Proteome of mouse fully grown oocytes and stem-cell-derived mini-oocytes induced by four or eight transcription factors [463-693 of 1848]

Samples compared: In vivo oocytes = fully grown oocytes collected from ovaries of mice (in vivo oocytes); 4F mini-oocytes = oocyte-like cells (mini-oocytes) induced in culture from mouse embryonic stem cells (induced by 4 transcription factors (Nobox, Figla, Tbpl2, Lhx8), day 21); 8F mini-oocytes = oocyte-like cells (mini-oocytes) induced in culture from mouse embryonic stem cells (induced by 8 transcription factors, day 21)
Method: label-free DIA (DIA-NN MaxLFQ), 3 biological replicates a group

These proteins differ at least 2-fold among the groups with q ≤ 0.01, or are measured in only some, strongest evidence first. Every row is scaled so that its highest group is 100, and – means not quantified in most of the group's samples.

Tex19.2: In vivo oocytes = 100, 4F mini-oocytes = 24, 8F mini-oocytes = –; Sec23b: In vivo oocytes = –, 4F mini-oocytes = 16, 8F mini-oocytes = 100; Gdi1: In vivo oocytes = 25, 4F mini-oocytes = 100, 8F mini-oocytes = 62; Snx6: In vivo oocytes = 22, 4F mini-oocytes = 86, 8F mini-oocytes = 100; Map1b: In vivo oocytes = 100, 4F mini-oocytes = 27, 8F mini-oocytes = 66; Hprt1: In vivo oocytes = –, 4F mini-oocytes = 18, 8F mini-oocytes = 100; Ldhd: In vivo oocytes = 100, 4F mini-oocytes = 24, 8F mini-oocytes = 36; Ptpn12: In vivo oocytes = 21, 4F mini-oocytes = 29, 8F mini-oocytes = 100; L3hypdh: In vivo oocytes = –, 4F mini-oocytes = 22, 8F mini-oocytes = 100; Tpd52l2: In vivo oocytes = 100, 4F mini-oocytes = 18, 8F mini-oocytes = 26; Prkag1: In vivo oocytes = 100, 4F mini-oocytes = 22, 8F mini-oocytes = 36; Braf: In vivo oocytes = 22, 4F mini-oocytes = 100, 8F mini-oocytes = 64; Ncapg: In vivo oocytes = 100, 4F mini-oocytes = 28, 8F mini-oocytes = 25; Ecpas: In vivo oocytes = 100, 4F mini-oocytes = 30, 8F mini-oocytes = 37; Gmds: In vivo oocytes = 100, 4F mini-oocytes = 19, 8F mini-oocytes = 17; Ccdc126: In vivo oocytes = 25, 4F mini-oocytes = 100, 8F mini-oocytes = 87; Ddhd1: In vivo oocytes = 20, 4F mini-oocytes = 100, 8F mini-oocytes = 83; Polr2h: In vivo oocytes = 20, 4F mini-oocytes = 100, 8F mini-oocytes = 63; Rab4a: In vivo oocytes = 100, 4F mini-oocytes = 27, 8F mini-oocytes = 24.
Optn: In vivo oocytes = 27, 4F mini-oocytes = 100, 8F mini-oocytes = 64; Tsga10: In vivo oocytes = 23, 4F mini-oocytes = 100, 8F mini-oocytes = 50; Vwa2: In vivo oocytes = 100, 4F mini-oocytes = 14, 8F mini-oocytes = –; Cpt1a: In vivo oocytes = –, 4F mini-oocytes = 19, 8F mini-oocytes = 100; Gpcpd1: In vivo oocytes = 100, 4F mini-oocytes = 29, 8F mini-oocytes = 28; Map3k4: In vivo oocytes = 23, 4F mini-oocytes = 100, 8F mini-oocytes = 91; Ddx42: In vivo oocytes = 22, 4F mini-oocytes = 100, 8F mini-oocytes = 69; Nup210: In vivo oocytes = 28, 4F mini-oocytes = 96, 8F mini-oocytes = 100; Gripap1: In vivo oocytes = 28, 4F mini-oocytes = 100, 8F mini-oocytes = 75; Ddx19a: In vivo oocytes = 100, 4F mini-oocytes = 25, 8F mini-oocytes = 26; Snx16: In vivo oocytes = 100, 4F mini-oocytes = 32, 8F mini-oocytes = 23; Ptgis: In vivo oocytes = 100, 4F mini-oocytes = 23, 8F mini-oocytes = 33; Slc12a9: In vivo oocytes = 100, 4F mini-oocytes = 23, 8F mini-oocytes = 28; Polr2b: In vivo oocytes = 26, 4F mini-oocytes = 100, 8F mini-oocytes = 66; Myo1e: In vivo oocytes = 99, 4F mini-oocytes = 26, 8F mini-oocytes = 100; Tyms: In vivo oocytes = 100, 4F mini-oocytes = 16, 8F mini-oocytes = 14; Mapkap1: In vivo oocytes = 100, 4F mini-oocytes = 26, 8F mini-oocytes = 23; Tulp3: In vivo oocytes = 100, 4F mini-oocytes = 38, 8F mini-oocytes = 22; Ifit1bl2: In vivo oocytes = 100, 4F mini-oocytes = 28, 8F mini-oocytes = 28.
Pdha2: In vivo oocytes = 22, 4F mini-oocytes = 100, 8F mini-oocytes = 79; Gk: In vivo oocytes = 100, 4F mini-oocytes = 32, 8F mini-oocytes = 29; Tmtc3: In vivo oocytes = 48, 4F mini-oocytes = 19, 8F mini-oocytes = 100; Got2: In vivo oocytes = –, 4F mini-oocytes = 17, 8F mini-oocytes = 100; Tcirg1: In vivo oocytes = 21, 4F mini-oocytes = 72, 8F mini-oocytes = 100; Acadsb: In vivo oocytes = 100, 4F mini-oocytes = 25, 8F mini-oocytes = 37; Zbtb10: In vivo oocytes = 27, 4F mini-oocytes = 100, 8F mini-oocytes = 96; Peg3: In vivo oocytes = –, 4F mini-oocytes = 14, 8F mini-oocytes = 100; Ehd1: In vivo oocytes = 26, 4F mini-oocytes = 34, 8F mini-oocytes = 100; Ywhag: In vivo oocytes = 100, 4F mini-oocytes = 19, 8F mini-oocytes = 25; Zmym3: In vivo oocytes = –, 4F mini-oocytes = 100, 8F mini-oocytes = 13; Plcg1: In vivo oocytes = 26, 4F mini-oocytes = 100, 8F mini-oocytes = 70; Pdcd4: In vivo oocytes = 27, 4F mini-oocytes = 100, 8F mini-oocytes = 80; Bckdhb: In vivo oocytes = 28, 4F mini-oocytes = 100, 8F mini-oocytes = 60; Pgap1: In vivo oocytes = 25, 4F mini-oocytes = 54, 8F mini-oocytes = 100; Sfxn1: In vivo oocytes = 16, 4F mini-oocytes = 75, 8F mini-oocytes = 100; Fbxo30: In vivo oocytes = 100, 4F mini-oocytes = 26, 8F mini-oocytes = 32; Ptcd3: In vivo oocytes = 28, 4F mini-oocytes = 95, 8F mini-oocytes = 100; Ubac2: In vivo oocytes = 100, 4F mini-oocytes = 18, 8F mini-oocytes = 18.
Trrap: In vivo oocytes = 17, 4F mini-oocytes = 80, 8F mini-oocytes = 100; Cpd: In vivo oocytes = 23, 4F mini-oocytes = 100, 8F mini-oocytes = 57; Ern1: In vivo oocytes = 100, 4F mini-oocytes = 21, 8F mini-oocytes = 16; Klhdc2: In vivo oocytes = 100, 4F mini-oocytes = 26, 8F mini-oocytes = 32; Rims2: In vivo oocytes = 100, 4F mini-oocytes = 22, 8F mini-oocytes = 23; Mov10: In vivo oocytes = 19, 4F mini-oocytes = 24, 8F mini-oocytes = 100; Ift22: In vivo oocytes = 100, 4F mini-oocytes = 37, 8F mini-oocytes = 27; Rhob: In vivo oocytes = 21, 4F mini-oocytes = 39, 8F mini-oocytes = 100; Usp46: In vivo oocytes = 100, 4F mini-oocytes = 27, 8F mini-oocytes = 22; Tle6: In vivo oocytes = 100, 4F mini-oocytes = 20, 8F mini-oocytes = 22; Nbn: In vivo oocytes = 26, 4F mini-oocytes = 100, 8F mini-oocytes = 50; Pkn2: In vivo oocytes = 93, 4F mini-oocytes = 25, 8F mini-oocytes = 100; Knstrn: In vivo oocytes = 100, 4F mini-oocytes = 29, 8F mini-oocytes = 22; Ipo9: In vivo oocytes = 100, 4F mini-oocytes = 24, 8F mini-oocytes = 23; Ddx20: In vivo oocytes = 19, 4F mini-oocytes = 100, 8F mini-oocytes = 86; Clasp2: In vivo oocytes = 22, 4F mini-oocytes = 100, 8F mini-oocytes = 70; Zar1l: In vivo oocytes = 100, 4F mini-oocytes = 20, 8F mini-oocytes = 24; Etfdh: In vivo oocytes = 30, 4F mini-oocytes = 87, 8F mini-oocytes = 100; Pramel15: In vivo oocytes = 100, 4F mini-oocytes = 18, 8F mini-oocytes = 16.
Lta4h: In vivo oocytes = –, 4F mini-oocytes = 26, 8F mini-oocytes = 100; Afg2b: In vivo oocytes = 23, 4F mini-oocytes = 79, 8F mini-oocytes = 100; Oard1: In vivo oocytes = 100, 4F mini-oocytes = 15, 8F mini-oocytes = 25; Atp5me: In vivo oocytes = 100, 4F mini-oocytes = 22, 8F mini-oocytes = 17; Myh11: In vivo oocytes = 100, 4F mini-oocytes = 27, 8F mini-oocytes = 24; Fbl: In vivo oocytes = 19, 4F mini-oocytes = 95, 8F mini-oocytes = 100; Sugt1: In vivo oocytes = 100, 4F mini-oocytes = 27, 8F mini-oocytes = 28; Acsf3: In vivo oocytes = 24, 4F mini-oocytes = 100, 8F mini-oocytes = 61; Bag6: In vivo oocytes = 100, 4F mini-oocytes = 22, 8F mini-oocytes = 35; Ptpn6: In vivo oocytes = 25, 4F mini-oocytes = 100, 8F mini-oocytes = 65; Hsf1: In vivo oocytes = 100, 4F mini-oocytes = 22, 8F mini-oocytes = 44; Elavl1: In vivo oocytes = 27, 4F mini-oocytes = 100, 8F mini-oocytes = 96; Jade1: In vivo oocytes = –, 4F mini-oocytes = 22, 8F mini-oocytes = 100; Mttp: In vivo oocytes = 29, 4F mini-oocytes = 97, 8F mini-oocytes = 100; Rcc1: In vivo oocytes = 22, 4F mini-oocytes = 100, 8F mini-oocytes = 70; Orc5: In vivo oocytes = 100, 4F mini-oocytes = 24, 8F mini-oocytes = 36; Bin2: In vivo oocytes = 100, 4F mini-oocytes = 32, 8F mini-oocytes = 22; Trps1: In vivo oocytes = 100, 4F mini-oocytes = 39, 8F mini-oocytes = 24; Rps3a: In vivo oocytes = 16, 4F mini-oocytes = 100, 8F mini-oocytes = 58.
Mrps35: In vivo oocytes = 22, 4F mini-oocytes = 100, 8F mini-oocytes = 81; Dap3: In vivo oocytes = 29, 4F mini-oocytes = 98, 8F mini-oocytes = 100; Rabgap1: In vivo oocytes = 30, 4F mini-oocytes = 100, 8F mini-oocytes = 97; Adgrg1: In vivo oocytes = 100, 4F mini-oocytes = 18, 8F mini-oocytes = 19; Spryd4: In vivo oocytes = 28, 4F mini-oocytes = 91, 8F mini-oocytes = 100; Prp4k: In vivo oocytes = 20, 4F mini-oocytes = 100, 8F mini-oocytes = 67; Ilf3: In vivo oocytes = 29, 4F mini-oocytes = 100, 8F mini-oocytes = 76; Camsap1: In vivo oocytes = 100, 4F mini-oocytes = 33, 8F mini-oocytes = 27; Gnai2: In vivo oocytes = 100, 4F mini-oocytes = 31, 8F mini-oocytes = 53; Ppp4r3a: In vivo oocytes = 24, 4F mini-oocytes = 100, 8F mini-oocytes = 86; Acin1: In vivo oocytes = 24, 4F mini-oocytes = 100, 8F mini-oocytes = 81; Iqgap2: In vivo oocytes = 27, 4F mini-oocytes = 32, 8F mini-oocytes = 100; Srprb: In vivo oocytes = 100, 4F mini-oocytes = 20, 8F mini-oocytes = 29; Psma7: In vivo oocytes = 100, 4F mini-oocytes = 17, 8F mini-oocytes = 26; Paat: In vivo oocytes = 100, 4F mini-oocytes = 25, 8F mini-oocytes = 34; Dstn: In vivo oocytes = 100, 4F mini-oocytes = 36, 8F mini-oocytes = 30; Ncbp1: In vivo oocytes = 27, 4F mini-oocytes = 100, 8F mini-oocytes = 92; Rab3gap1: In vivo oocytes = 100, 4F mini-oocytes = 31, 8F mini-oocytes = 35; Rab35: In vivo oocytes = 100, 4F mini-oocytes = 14, 8F mini-oocytes = 18.
Eloc: In vivo oocytes = 100, 4F mini-oocytes = 31, 8F mini-oocytes = 35; Cacybp: In vivo oocytes = 32, 4F mini-oocytes = 100, 8F mini-oocytes = 95; Slc7a6os: In vivo oocytes = 100, 4F mini-oocytes = 22, 8F mini-oocytes = 16; Lmnb2: In vivo oocytes = 28, 4F mini-oocytes = 100, 8F mini-oocytes = 56; Tinf2: In vivo oocytes = 100, 4F mini-oocytes = 29, 8F mini-oocytes = 24; Taldo1: In vivo oocytes = 32, 4F mini-oocytes = 58, 8F mini-oocytes = 100; Src: In vivo oocytes = 21, 4F mini-oocytes = –, 8F mini-oocytes = 100; Slc25a5: In vivo oocytes = 100, 4F mini-oocytes = 12, 8F mini-oocytes = 13; Nsun6: In vivo oocytes = 20, 4F mini-oocytes = 100, 8F mini-oocytes = 92; Hibch: In vivo oocytes = 31, 4F mini-oocytes = 100, 8F mini-oocytes = 89; Nek7: In vivo oocytes = 27, 4F mini-oocytes = 100, 8F mini-oocytes = 97; Rhot1: In vivo oocytes = 100, 4F mini-oocytes = 30, 8F mini-oocytes = 32; Hs1bp3: In vivo oocytes = 26, 4F mini-oocytes = 100, 8F mini-oocytes = 80; Ppm1g: In vivo oocytes = 24, 4F mini-oocytes = 86, 8F mini-oocytes = 100; Nsd1: In vivo oocytes = 100, 4F mini-oocytes = 17, 8F mini-oocytes = –; Rdh12: In vivo oocytes = 100, 4F mini-oocytes = 22, 8F mini-oocytes = 22; Plxnb2: In vivo oocytes = 100, 4F mini-oocytes = 29, 8F mini-oocytes = 32; Aldoc: In vivo oocytes = 23, 4F mini-oocytes = 100, 8F mini-oocytes = 82; Crybg1: In vivo oocytes = 100, 4F mini-oocytes = 30, 8F mini-oocytes = 22.
Plekhg1: In vivo oocytes = 100, 4F mini-oocytes = 40, 8F mini-oocytes = 28; Abraxas2: In vivo oocytes = 100, 4F mini-oocytes = 24, 8F mini-oocytes = –; Dis3: In vivo oocytes = 20, 4F mini-oocytes = 94, 8F mini-oocytes = 100; As3mt: In vivo oocytes = 26, 4F mini-oocytes = 100, 8F mini-oocytes = 73; Cdc123: In vivo oocytes = 100, 4F mini-oocytes = 22, 8F mini-oocytes = 40; Smarcc1: In vivo oocytes = 23, 4F mini-oocytes = 100, 8F mini-oocytes = 76; Adgrl2: In vivo oocytes = –, 4F mini-oocytes = 23, 8F mini-oocytes = 100; Mrpl28: In vivo oocytes = 21, 4F mini-oocytes = 100, 8F mini-oocytes = 82; Plekhg3: In vivo oocytes = 100, 4F mini-oocytes = 28, 8F mini-oocytes = 17; Thop1: In vivo oocytes = 100, 4F mini-oocytes = 35, 8F mini-oocytes = 29; Sts: In vivo oocytes = 29, 4F mini-oocytes = 100, 8F mini-oocytes = 79; Vrtn: In vivo oocytes = 25, 4F mini-oocytes = 100, 8F mini-oocytes = 77; Hm13: In vivo oocytes = 100, 4F mini-oocytes = 25, 8F mini-oocytes = 62; Nedd4: In vivo oocytes = –, 4F mini-oocytes = 20, 8F mini-oocytes = 100; Cherp: In vivo oocytes = 27, 4F mini-oocytes = 100, 8F mini-oocytes = 85; Ppwd1: In vivo oocytes = 30, 4F mini-oocytes = 100, 8F mini-oocytes = 83; Prkcd: In vivo oocytes = 100, 4F mini-oocytes = 31, 8F mini-oocytes = 35; Mff: In vivo oocytes = 100, 4F mini-oocytes = 26, 8F mini-oocytes = 31; Prdx2: In vivo oocytes = 100, 4F mini-oocytes = 38, 8F mini-oocytes = 28.
Pdia3: In vivo oocytes = 100, 4F mini-oocytes = 25, 8F mini-oocytes = 31; Idh2: In vivo oocytes = 18, 4F mini-oocytes = 58, 8F mini-oocytes = 100; Relch: In vivo oocytes = 100, 4F mini-oocytes = 31, 8F mini-oocytes = 40; Dnajc9: In vivo oocytes = 100, 4F mini-oocytes = 22, 8F mini-oocytes = 31; Tmem106c: In vivo oocytes = 100, 4F mini-oocytes = –, 8F mini-oocytes = 22; Slc11a2: In vivo oocytes = 100, 4F mini-oocytes = 26, 8F mini-oocytes = 30; Rab7a: In vivo oocytes = 100, 4F mini-oocytes = 31, 8F mini-oocytes = 45; Mios: In vivo oocytes = 25, 4F mini-oocytes = 100, 8F mini-oocytes = 78; Eef2k: In vivo oocytes = 100, 4F mini-oocytes = 24, 8F mini-oocytes = 23; Ric8a: In vivo oocytes = 27, 4F mini-oocytes = 92, 8F mini-oocytes = 100; Ergic3: In vivo oocytes = 100, 4F mini-oocytes = 23, 8F mini-oocytes = 19; Cd55b: In vivo oocytes = 100, 4F mini-oocytes = 18, 8F mini-oocytes = –; Cul1: In vivo oocytes = 100, 4F mini-oocytes = 31, 8F mini-oocytes = 35; Prpf4: In vivo oocytes = 29, 4F mini-oocytes = 100, 8F mini-oocytes = 99; Calb1: In vivo oocytes = 100, 4F mini-oocytes = 25, 8F mini-oocytes = 40; Echdc3: In vivo oocytes = 100, 4F mini-oocytes = 27, 8F mini-oocytes = 31; Cnpy2: In vivo oocytes = 26, 4F mini-oocytes = 100, 8F mini-oocytes = 81; Scp2: In vivo oocytes = 100, 4F mini-oocytes = 26, 8F mini-oocytes = 23; Lman2: In vivo oocytes = 100, 4F mini-oocytes = 24, 8F mini-oocytes = 42.
Snx9: In vivo oocytes = 100, 4F mini-oocytes = 29, 8F mini-oocytes = 61; Stim1: In vivo oocytes = –, 4F mini-oocytes = 24, 8F mini-oocytes = 100; Pfas: In vivo oocytes = 31, 4F mini-oocytes = 100, 8F mini-oocytes = 69; Txnrd2: In vivo oocytes = 23, 4F mini-oocytes = 100, 8F mini-oocytes = 62; Snx11: In vivo oocytes = 100, 4F mini-oocytes = 42, 8F mini-oocytes = 30; Aftph: In vivo oocytes = 100, 4F mini-oocytes = 18, 8F mini-oocytes = 24; Lrch1: In vivo oocytes = 68, 4F mini-oocytes = 20, 8F mini-oocytes = 100; Madd: In vivo oocytes = 100, 4F mini-oocytes = 25, 8F mini-oocytes = 26; Maoa: In vivo oocytes = 27, 4F mini-oocytes = 95, 8F mini-oocytes = 100; Pgm3: In vivo oocytes = 25, 4F mini-oocytes = 100, 8F mini-oocytes = 84; Hnrnpd: In vivo oocytes = 26, 4F mini-oocytes = 90, 8F mini-oocytes = 100; Lin7b: In vivo oocytes = 28, 4F mini-oocytes = 100, 8F mini-oocytes = 72; Gcn1: In vivo oocytes = 33, 4F mini-oocytes = 100, 8F mini-oocytes = 96; Fhl1: In vivo oocytes = 26, 4F mini-oocytes = 76, 8F mini-oocytes = 100; Eif2ak4: In vivo oocytes = 100, 4F mini-oocytes = 23, 8F mini-oocytes = 28; Erlin2: In vivo oocytes = 33, 4F mini-oocytes = 100, 8F mini-oocytes = 90; Chek1: In vivo oocytes = 100, 4F mini-oocytes = 28, 8F mini-oocytes = 30; Otulin: In vivo oocytes = 100, 4F mini-oocytes = 21, 8F mini-oocytes = 26; Dock11: In vivo oocytes = 24, 4F mini-oocytes = 100, 8F mini-oocytes = 54.
Zwint: In vivo oocytes = 25, 4F mini-oocytes = 49, 8F mini-oocytes = 100; Mrpl49: In vivo oocytes = 26, 4F mini-oocytes = 100, 8F mini-oocytes = 99; Pyroxd1: In vivo oocytes = 27, 4F mini-oocytes = 100, 8F mini-oocytes = 100; Rfpl4a: In vivo oocytes = 100, 4F mini-oocytes = 19, 8F mini-oocytes = 21; Impdh1: In vivo oocytes = 28, 4F mini-oocytes = 100, 8F mini-oocytes = 65; Ccdc127: In vivo oocytes = 24, 4F mini-oocytes = 100, 8F mini-oocytes = 95; Rad50: In vivo oocytes = 30, 4F mini-oocytes = 100, 8F mini-oocytes = 63; Ddx39a: In vivo oocytes = 28, 4F mini-oocytes = 74, 8F mini-oocytes = 100; Jakmip1: In vivo oocytes = 31, 4F mini-oocytes = 100, 8F mini-oocytes = 92; G6pdx: In vivo oocytes = 100, 4F mini-oocytes = 31, 8F mini-oocytes = 32; Pik3r4: In vivo oocytes = 100, 4F mini-oocytes = 31, 8F mini-oocytes = 34; Rab31: In vivo oocytes = 100, 4F mini-oocytes = 23, 8F mini-oocytes = 48; Smarca4: In vivo oocytes = 29, 4F mini-oocytes = 100, 8F mini-oocytes = 82; Paox: In vivo oocytes = 100, 4F mini-oocytes = 22, 8F mini-oocytes = 31; Vps18: In vivo oocytes = 32, 4F mini-oocytes = 82, 8F mini-oocytes = 100; Ube3c: In vivo oocytes = 30, 4F mini-oocytes = 83, 8F mini-oocytes = 100; Nsdhl: In vivo oocytes = 29, 4F mini-oocytes = 100, 8F mini-oocytes = 90; Khdc3: In vivo oocytes = 100, 4F mini-oocytes = 29, 8F mini-oocytes = 44; Ppt1: In vivo oocytes = 19, 4F mini-oocytes = 100, 8F mini-oocytes = 58.
Map2k4: In vivo oocytes = 100, 4F mini-oocytes = 37, 8F mini-oocytes = 23; Zyx: In vivo oocytes = –, 4F mini-oocytes = 24, 8F mini-oocytes = 100; Tns2: In vivo oocytes = 23, 4F mini-oocytes = –, 8F mini-oocytes = 100; Slc15a4: In vivo oocytes = 100, 4F mini-oocytes = 23, 8F mini-oocytes = 26; Wdr18: In vivo oocytes = 33, 4F mini-oocytes = 100, 8F mini-oocytes = 90; Ugcg: In vivo oocytes = 28, 4F mini-oocytes = 100, 8F mini-oocytes = 60; Tbce: In vivo oocytes = 32, 4F mini-oocytes = 100, 8F mini-oocytes = 92; Myo5c: In vivo oocytes = 100, 4F mini-oocytes = 15, 8F mini-oocytes = –; Ppfia1: In vivo oocytes = 61, 4F mini-oocytes = 26, 8F mini-oocytes = 100; Osbpl8: In vivo oocytes = 100, 4F mini-oocytes = 29, 8F mini-oocytes = 37; Dnah10: In vivo oocytes = 100, 4F mini-oocytes = 37, 8F mini-oocytes = 25; Ddx51: In vivo oocytes = 25, 4F mini-oocytes = 100, 8F mini-oocytes = 70; Eogt: In vivo oocytes = 28, 4F mini-oocytes = 24, 8F mini-oocytes = 100; Mrps9: In vivo oocytes = 30, 4F mini-oocytes = 100, 8F mini-oocytes = 84; Rab3gap2: In vivo oocytes = 100, 4F mini-oocytes = 35, 8F mini-oocytes = 36; Stx4: In vivo oocytes = 100, 4F mini-oocytes = 18, 8F mini-oocytes = 42; Ubxn2b: In vivo oocytes = 100, 4F mini-oocytes = 35, 8F mini-oocytes = 27; Las1l: In vivo oocytes = 33, 4F mini-oocytes = 100, 8F mini-oocytes = 87; Wdr20: In vivo oocytes = 100, 4F mini-oocytes = 28, 8F mini-oocytes = 32.
Vcl: In vivo oocytes = 34, 4F mini-oocytes = 75, 8F mini-oocytes = 100; Sf3a1: In vivo oocytes = 32, 4F mini-oocytes = 100, 8F mini-oocytes = 74; Prmt3: In vivo oocytes = 33, 4F mini-oocytes = 100, 8F mini-oocytes = 86.